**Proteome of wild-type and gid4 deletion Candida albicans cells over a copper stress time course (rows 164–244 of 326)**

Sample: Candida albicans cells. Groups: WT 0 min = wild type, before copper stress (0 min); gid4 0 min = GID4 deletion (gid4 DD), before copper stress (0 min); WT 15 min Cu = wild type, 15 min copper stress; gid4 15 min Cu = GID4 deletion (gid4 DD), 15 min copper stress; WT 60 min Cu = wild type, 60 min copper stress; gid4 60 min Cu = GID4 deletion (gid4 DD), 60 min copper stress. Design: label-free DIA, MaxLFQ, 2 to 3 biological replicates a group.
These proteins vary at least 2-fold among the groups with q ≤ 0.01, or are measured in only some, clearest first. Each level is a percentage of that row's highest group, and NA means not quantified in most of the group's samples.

NADH-ubiquinone oxidoreductase chain 1 (NAD1) [Q9B8D6]: WT 0 min = 83, gid4 0 min = 32, WT 15 min Cu = 51, gid4 15 min Cu = 28, WT 60 min Cu = 78, gid4 60 min Cu = 100; S-adenosylmethionine-homocysteine S-methyltransferase (SAM4) [A0A1D8PEB0]: WT 0 min = 99, gid4 0 min = 50, WT 15 min Cu = 89, gid4 15 min Cu = 47, WT 60 min Cu = 100, gid4 60 min Cu = 63; IMS import disulfide relay-system CHCH-CHCH-like Cx9C domain-containing protein (CAALFM_C500850CA) [Q5A1L3]: WT 0 min = 63, gid4 0 min = 51, WT 15 min Cu = 48, gid4 15 min Cu = 36, WT 60 min Cu = 91, gid4 60 min Cu = 100; Transcription initiation factor TFIID subunit 13 (TAF19) [A0A1D8PR78]: WT 0 min = 65, gid4 0 min = 55, WT 15 min Cu = 49, gid4 15 min Cu = 42, WT 60 min Cu = 100, gid4 60 min Cu = 91; Large ribosomal subunit protein eL29 (RPL29) [A0A1D8PF57]: WT 0 min = 100, gid4 0 min = 48, WT 15 min Cu = 54, gid4 15 min Cu = 35, WT 60 min Cu = 76, gid4 60 min Cu = 61; DNA-directed RNA polymerases I, II, and III subunit RPABC2 (RPO26) [Q59QT0]: WT 0 min = 72, gid4 0 min = 46, WT 15 min Cu = 50, gid4 15 min Cu = 50, WT 60 min Cu = 100, gid4 60 min Cu = 85; Met28p (MET28) [A0A1D8PQN4]: WT 0 min = NA, gid4 0 min = NA, WT 15 min Cu = 100, gid4 15 min Cu = 92, WT 60 min Cu = 32, gid4 60 min Cu = NA; DUF1748-domain-containing protein (CAALFM_C302270WA) [A0A1D8PJE5]: WT 0 min = 88, gid4 0 min = 76, WT 15 min Cu = 65, gid4 15 min Cu = 48, WT 60 min Cu = 99, gid4 60 min Cu = 100; Copper transport protein CTR1 (CTR1) [Q59NP1]: WT 0 min = 88, gid4 0 min = 100, WT 15 min Cu = 59, gid4 15 min Cu = 67, WT 60 min Cu = 36, gid4 60 min Cu = 39; Small ribosomal subunit protein eS1 (RPS1) [P40910]: WT 0 min = 77, gid4 0 min = 57, WT 15 min Cu = 61, gid4 15 min Cu = 44, WT 60 min Cu = 100, gid4 60 min Cu = 91; Seh1p (SEH1) [Q5A2S9]: WT 0 min = 79, gid4 0 min = 52, WT 15 min Cu = 57, gid4 15 min Cu = 45, WT 60 min Cu = 100, gid4 60 min Cu = 98.
Asr3p (ASR3) [A0A1D8PH00]: WT 0 min = 43, gid4 0 min = 100, WT 15 min Cu = 53, gid4 15 min Cu = 100, WT 60 min Cu = 49, gid4 60 min Cu = 88; Small ribosomal subunit protein eS12 (RPS12) [Q5ADQ6]: WT 0 min = 97, gid4 0 min = 49, WT 15 min Cu = 54, gid4 15 min Cu = 41, WT 60 min Cu = 100, gid4 60 min Cu = 94; Large ribosomal subunit protein uL24 (RPL26B) [A0A1D8PCQ5]: WT 0 min = 66, gid4 0 min = 56, WT 15 min Cu = 55, gid4 15 min Cu = 48, WT 60 min Cu = 100, gid4 60 min Cu = 85; Pea2p (PEA2) [A0A1D8PEX7]: WT 0 min = 63, gid4 0 min = 52, WT 15 min Cu = 55, gid4 15 min Cu = 45, WT 60 min Cu = 100, gid4 60 min Cu = 82; Phenylpyruvate decarboxylase (ARO10) [Q59MU3]: WT 0 min = 57, gid4 0 min = 97, WT 15 min Cu = 50, gid4 15 min Cu = 88, WT 60 min Cu = 59, gid4 60 min Cu = 100; Ifd6p (IFD6) [A0A1D8PD78]: WT 0 min = 38, gid4 0 min = 74, WT 15 min Cu = 46, gid4 15 min Cu = 100, WT 60 min Cu = 40, gid4 60 min Cu = 65; Transcriptional regulator RPN4 (RPN4) [Q59VM4]: WT 0 min = NA, gid4 0 min = 35, WT 15 min Cu = NA, gid4 15 min Cu = 100, WT 60 min Cu = NA, gid4 60 min Cu = NA; Protein FMP42 (CAALFM_C503470CA) [A0A1D8PNP7]: WT 0 min = 64, gid4 0 min = 75, WT 15 min Cu = 84, gid4 15 min Cu = 100, WT 60 min Cu = 42, gid4 60 min Cu = 65; Inosine triphosphate pyrophosphatase (HAM1) [Q59N80]: WT 0 min = 83, gid4 0 min = 55, WT 15 min Cu = 66, gid4 15 min Cu = 49, WT 60 min Cu = 100, gid4 60 min Cu = 76; Uncharacterized protein (CAALFM_C501420WA) [A0A1D8PN67]: WT 0 min = 51, gid4 0 min = 100, WT 15 min Cu = 61, gid4 15 min Cu = 98, WT 60 min Cu = 36, gid4 60 min Cu = 74; mannose-1-phosphate guanylyltransferase (PSA2) [Q5AL34]: WT 0 min = 60, gid4 0 min = 100, WT 15 min Cu = 54, gid4 15 min Cu = 85, WT 60 min Cu = 38, gid4 60 min Cu = 54.
Copper transport protein (CTR2) [A0A1D8PEE7]: WT 0 min = 81, gid4 0 min = 100, WT 15 min Cu = 81, gid4 15 min Cu = 82, WT 60 min Cu = 45, gid4 60 min Cu = 48; Thioredoxin peroxidase (AHP1) [Q5AF44]: WT 0 min = 60, gid4 0 min = 100, WT 15 min Cu = 60, gid4 15 min Cu = 99, WT 60 min Cu = 49, gid4 60 min Cu = 63; Csp37p (CSP37) [Q5A9D4]: WT 0 min = 39, gid4 0 min = 87, WT 15 min Cu = 51, gid4 15 min Cu = 100, WT 60 min Cu = 54, gid4 60 min Cu = 90; Ornithine decarboxylase (SPE1) [P78599]: WT 0 min = 49, gid4 0 min = 92, WT 15 min Cu = 35, gid4 15 min Cu = 57, WT 60 min Cu = 78, gid4 60 min Cu = 100; Histone H3.1/H3.2 (HHT21) [Q59VN2]: WT 0 min = 48, gid4 0 min = 45, WT 15 min Cu = 47, gid4 15 min Cu = 44, WT 60 min Cu = 100, gid4 60 min Cu = 92; Uncharacterized protein (CAALFM_CR06140WA) [A0A1D8PT62]: WT 0 min = 48, gid4 0 min = 100, WT 15 min Cu = 51, gid4 15 min Cu = 71, WT 60 min Cu = 52, gid4 60 min Cu = 78; Arginine biosynthesis bifunctional protein ArgJ, mitochondrial (ECM42) [Q5AH38]: WT 0 min = 63, gid4 0 min = 45, WT 15 min Cu = 69, gid4 15 min Cu = 53, WT 60 min Cu = 99, gid4 60 min Cu = 100; U2 snRNP complex subunit (CAALFM_C206790WA) [Q59Z68]: WT 0 min = 75, gid4 0 min = 100, WT 15 min Cu = 68, gid4 15 min Cu = 73, WT 60 min Cu = 38, gid4 60 min Cu = 46; Mitochondrial thiamine pyrophosphate carrier 1 (OAC1) [A0A1D8PKE7]: WT 0 min = 61, gid4 0 min = 32, WT 15 min Cu = 31, gid4 15 min Cu = NA, WT 60 min Cu = 64, gid4 60 min Cu = 100; Wings apart-like protein C-terminal domain-containing protein (CAALFM_CR08500WA) [Q5A345]: WT 0 min = 95, gid4 0 min = 66, WT 15 min Cu = 60, gid4 15 min Cu = 46, WT 60 min Cu = 100, gid4 60 min Cu = 85; Glyoxalase 3 (GLX3) [Q5AF03]: WT 0 min = 51, gid4 0 min = 66, WT 15 min Cu = 38, gid4 15 min Cu = 54, WT 60 min Cu = 81, gid4 60 min Cu = 100.
ferric-chelate reductase (NADPH) (CAALFM_C700430WA) [A0A1D8PQM2]: WT 0 min = 100, gid4 0 min = 85, WT 15 min Cu = 89, gid4 15 min Cu = 76, WT 60 min Cu = 53, gid4 60 min Cu = 44; Uncharacterized protein (CAALFM_CR00880WA) [Q5A862]: WT 0 min = 81, gid4 0 min = 43, WT 15 min Cu = 35, gid4 15 min Cu = 41, WT 60 min Cu = 100, gid4 60 min Cu = 89; Fet31p (FET31) [A0A1D8PPE2]: WT 0 min = 100, gid4 0 min = 64, WT 15 min Cu = 63, gid4 15 min Cu = 39, WT 60 min Cu = 62, gid4 60 min Cu = 59; mitogen-activated protein kinase kinase (MKK2) [A0A1D8PHG7]: WT 0 min = 59, gid4 0 min = 55, WT 15 min Cu = 44, gid4 15 min Cu = 48, WT 60 min Cu = 100, gid4 60 min Cu = 79; Ifa21p (IFA21) [A0A1D8PRA5]: WT 0 min = 53, gid4 0 min = 100, WT 15 min Cu = 50, gid4 15 min Cu = 90, WT 60 min Cu = 41, gid4 60 min Cu = 69; Iron-sulfur cluster assembly protein (CAALFM_C702550CA) [Q5AH78]: WT 0 min = 29, gid4 0 min = NA, WT 15 min Cu = NA, gid4 15 min Cu = NA, WT 60 min Cu = 100, gid4 60 min Cu = 70; Myb-like DNA-binding protein (CAALFM_C205640WA) [Q59T43]: WT 0 min = 66, gid4 0 min = 100, WT 15 min Cu = 46, gid4 15 min Cu = 65, WT 60 min Cu = 65, gid4 60 min Cu = 78; Transmembrane protein (CAALFM_C500100CA) [A0A1D8PMU2]: WT 0 min = 44, gid4 0 min = 96, WT 15 min Cu = 55, gid4 15 min Cu = 100, WT 60 min Cu = 51, gid4 60 min Cu = 73; Skn1p (SKN1) [A0A1D8PKE1]: WT 0 min = 94, gid4 0 min = 100, WT 15 min Cu = 76, gid4 15 min Cu = 83, WT 60 min Cu = 44, gid4 60 min Cu = 41; Uncharacterized protein (CAALFM_C101710WA) [A0A1D8PCJ6]: WT 0 min = 92, gid4 0 min = 93, WT 15 min Cu = 88, gid4 15 min Cu = 100, WT 60 min Cu = 48, gid4 60 min Cu = 52; Phosphotransferase (CAALFM_C402620CA) [Q5AF71]: WT 0 min = 45, gid4 0 min = 81, WT 15 min Cu = 55, gid4 15 min Cu = 100, WT 60 min Cu = 55, gid4 60 min Cu = 72.
Large ribosomal subunit protein uL11m (MRPL19) [Q5AAS9]: WT 0 min = 90, gid4 0 min = 57, WT 15 min Cu = 61, gid4 15 min Cu = 42, WT 60 min Cu = 100, gid4 60 min Cu = 77; Basic amino acid transporter (CAALFM_C109210CA) [A0A1D8PEJ7]: WT 0 min = 85, gid4 0 min = 41, WT 15 min Cu = 86, gid4 15 min Cu = 48, WT 60 min Cu = 100, gid4 60 min Cu = 55; Fmp27p (FMP27) [A0A1D8PPN8]: WT 0 min = 92, gid4 0 min = 35, WT 15 min Cu = 49, gid4 15 min Cu = 28, WT 60 min Cu = 42, gid4 60 min Cu = 100; Large ribosomal subunit protein uL13 (RPL16A) [Q5AB87]: WT 0 min = 64, gid4 0 min = 42, WT 15 min Cu = 46, gid4 15 min Cu = 47, WT 60 min Cu = 100, gid4 60 min Cu = 85; NADH-ubiquinone oxidoreductase B12 subunit (CAALFM_C108930CA) [A0A1D8PEJ9]: WT 0 min = 100, gid4 0 min = 77, WT 15 min Cu = 70, gid4 15 min Cu = 47, WT 60 min Cu = 68, gid4 60 min Cu = 78; Dag7p (DAG7) [Q5AMF9]: WT 0 min = NA, gid4 0 min = 48, WT 15 min Cu = 86, gid4 15 min Cu = 100, WT 60 min Cu = 76, gid4 60 min Cu = 74; Uncharacterized protein (CAALFM_CR09460CA) [A0A1D8PTZ3]: WT 0 min = 47, gid4 0 min = 100, WT 15 min Cu = 57, gid4 15 min Cu = 97, WT 60 min Cu = 39, gid4 60 min Cu = 85; Agglutinin-like protein 1 (ALS1) [Q5A8T4]: WT 0 min = 100, gid4 0 min = 73, WT 15 min Cu = 90, gid4 15 min Cu = 62, WT 60 min Cu = 64, gid4 60 min Cu = 43; Uncharacterized protein (CAALFM_C603370WA) [A0A1D8PQ50]: WT 0 min = 90, gid4 0 min = 100, WT 15 min Cu = 70, gid4 15 min Cu = 73, WT 60 min Cu = 36, gid4 60 min Cu = 38; Glucan 1,3-beta-glucosidase (XOG1) [P29717]: WT 0 min = NA, gid4 0 min = 83, WT 15 min Cu = 39, gid4 15 min Cu = 81, WT 60 min Cu = NA, gid4 60 min Cu = 100; Ribosome biogenesis protein RLP24 (RLP24) [Q59SI1]: WT 0 min = 100, gid4 0 min = 59, WT 15 min Cu = 59, gid4 15 min Cu = 40, WT 60 min Cu = 97, gid4 60 min Cu = 83.
DNA-directed RNA polymerases I, II, and III subunit RPABC5 (CAALFM_C403040WA) [A0A1D8PLR5]: WT 0 min = 90, gid4 0 min = 34, WT 15 min Cu = 33, gid4 15 min Cu = 36, WT 60 min Cu = 93, gid4 60 min Cu = 100; Oxidoreductase-like domain-containing protein (CAALFM_C401930CA) [Q5AMP6]: WT 0 min = 75, gid4 0 min = 63, WT 15 min Cu = 62, gid4 15 min Cu = 36, WT 60 min Cu = 100, gid4 60 min Cu = 89; Transcriptional regulator STP3 (STP3) [Q5ANI6]: WT 0 min = 67, gid4 0 min = 54, WT 15 min Cu = 77, gid4 15 min Cu = 100, WT 60 min Cu = 43, gid4 60 min Cu = 56; NAD(P)H quinone oxidoreductase PST1 (PST1) [A0A1D8PHR5]: WT 0 min = 71, gid4 0 min = 91, WT 15 min Cu = 45, gid4 15 min Cu = 76, WT 60 min Cu = 39, gid4 60 min Cu = 100; 4-nitrophenylphosphatase (PHO15) [Q59WC5]: WT 0 min = 62, gid4 0 min = 49, WT 15 min Cu = 100, gid4 15 min Cu = 78, WT 60 min Cu = 74, gid4 60 min Cu = 61; Glycerol-1-phosphatase (RHR2) [Q5A7M9]: WT 0 min = 62, gid4 0 min = 40, WT 15 min Cu = 91, gid4 15 min Cu = 87, WT 60 min Cu = 100, gid4 60 min Cu = 69; Hsp31p (HSP31) [Q59VZ4]: WT 0 min = 49, gid4 0 min = 100, WT 15 min Cu = 49, gid4 15 min Cu = 92, WT 60 min Cu = 36, gid4 60 min Cu = 59; Aqy1p (AQY1) [Q5A1Z4]: WT 0 min = 38, gid4 0 min = 100, WT 15 min Cu = 39, gid4 15 min Cu = 95, WT 60 min Cu = 30, gid4 60 min Cu = 44; Uncharacterized protein (CAALFM_C400750CA) [A0A1D8PL44]: WT 0 min = 92, gid4 0 min = 64, WT 15 min Cu = 70, gid4 15 min Cu = 48, WT 60 min Cu = 100, gid4 60 min Cu = 82; ATP synthase subunit 5, mitochondrial (ATP5) [Q5A7P7]: WT 0 min = 76, gid4 0 min = 47, WT 15 min Cu = 45, gid4 15 min Cu = 41, WT 60 min Cu = 100, gid4 60 min Cu = 91; Small ribosomal subunit protein eS7 (RPS7A) [Q5AJ93]: WT 0 min = 100, gid4 0 min = 59, WT 15 min Cu = 70, gid4 15 min Cu = 45, WT 60 min Cu = 95, gid4 60 min Cu = 94.
RING-type domain-containing protein (CAALFM_C307380WA) [A0A1D8PKR8]: WT 0 min = 41, gid4 0 min = 82, WT 15 min Cu = 67, gid4 15 min Cu = 100, WT 60 min Cu = 61, gid4 60 min Cu = 83; DNA repair and recombination protein RAD52 (RAD59) [A0A1D8PM97]: WT 0 min = 53, gid4 0 min = 73, WT 15 min Cu = 98, gid4 15 min Cu = 100, WT 60 min Cu = 51, gid4 60 min Cu = 45; Tpo4p (TPO4) [A0A1D8PSL9]: WT 0 min = 48, gid4 0 min = 48, WT 15 min Cu = 61, gid4 15 min Cu = 58, WT 60 min Cu = 100, gid4 60 min Cu = 90; Ty3 transposon capsid-like protein domain-containing protein (CAALFM_C100270WA) [A0A1D8PC75]: WT 0 min = 100, gid4 0 min = 89, WT 15 min Cu = 77, gid4 15 min Cu = 78, WT 60 min Cu = 42, gid4 60 min Cu = 41; Myo-inositol transporter 1 (ITR1) [A0A1D8PH98]: WT 0 min = 42, gid4 0 min = 54, WT 15 min Cu = 71, gid4 15 min Cu = 100, WT 60 min Cu = 54, gid4 60 min Cu = 65; Large ribosomal subunit protein eL20 (RPL20B) [A0A1D8PLC9]: WT 0 min = 91, gid4 0 min = 61, WT 15 min Cu = 63, gid4 15 min Cu = 49, WT 60 min Cu = 100, gid4 60 min Cu = 93; Regulatory protein MIG1 (MIG1) [A0A1D8PNL1]: WT 0 min = 100, gid4 0 min = 72, WT 15 min Cu = 73, gid4 15 min Cu = 45, WT 60 min Cu = 84, gid4 60 min Cu = 93; Increased recombination centers protein 22-2 (IRC22-2) [Q59XW9]: WT 0 min = 46, gid4 0 min = NA, WT 15 min Cu = NA, gid4 15 min Cu = NA, WT 60 min Cu = 100, gid4 60 min Cu = 97; Multiprotein-bridging factor 1 (MBF1) [Q5A940]: WT 0 min = 92, gid4 0 min = 57, WT 15 min Cu = 62, gid4 15 min Cu = 46, WT 60 min Cu = 97, gid4 60 min Cu = 100; Glucosamine 6-phosphate N-acetyltransferase (GNA1) [Q5AHF9]: WT 0 min = 76, gid4 0 min = 49, WT 15 min Cu = 55, gid4 15 min Cu = 46, WT 60 min Cu = 100, gid4 60 min Cu = 95; Cyclin-D1-binding protein 1-like N-terminal domain-containing protein (CAALFM_CR09660WA) [A0A1D8PU13]: WT 0 min = 77, gid4 0 min = 45, WT 15 min Cu = 49, gid4 15 min Cu = 55, WT 60 min Cu = 100, gid4 60 min Cu = 89.
Thioredoxin (TRX1) [A0A1D8PU69]: WT 0 min = 63, gid4 0 min = 47, WT 15 min Cu = 52, gid4 15 min Cu = 51, WT 60 min Cu = 100, gid4 60 min Cu = 80; Uncharacterized protein (CAALFM_C202520WA) [A0A1D8PGM1]: WT 0 min = 43, gid4 0 min = 85, WT 15 min Cu = 81, gid4 15 min Cu = 100, WT 60 min Cu = 65, gid4 60 min Cu = 73; Covalently-linked cell wall protein 14 (SSR1) [Q5AFN8]: WT 0 min = 66, gid4 0 min = 100, WT 15 min Cu = 67, gid4 15 min Cu = 85, WT 60 min Cu = 43, gid4 60 min Cu = 58; Uncharacterized protein (CAALFM_C403580WA) [Q59TL8]: WT 0 min = 83, gid4 0 min = 70, WT 15 min Cu = 61, gid4 15 min Cu = 44, WT 60 min Cu = 59, gid4 60 min Cu = 100.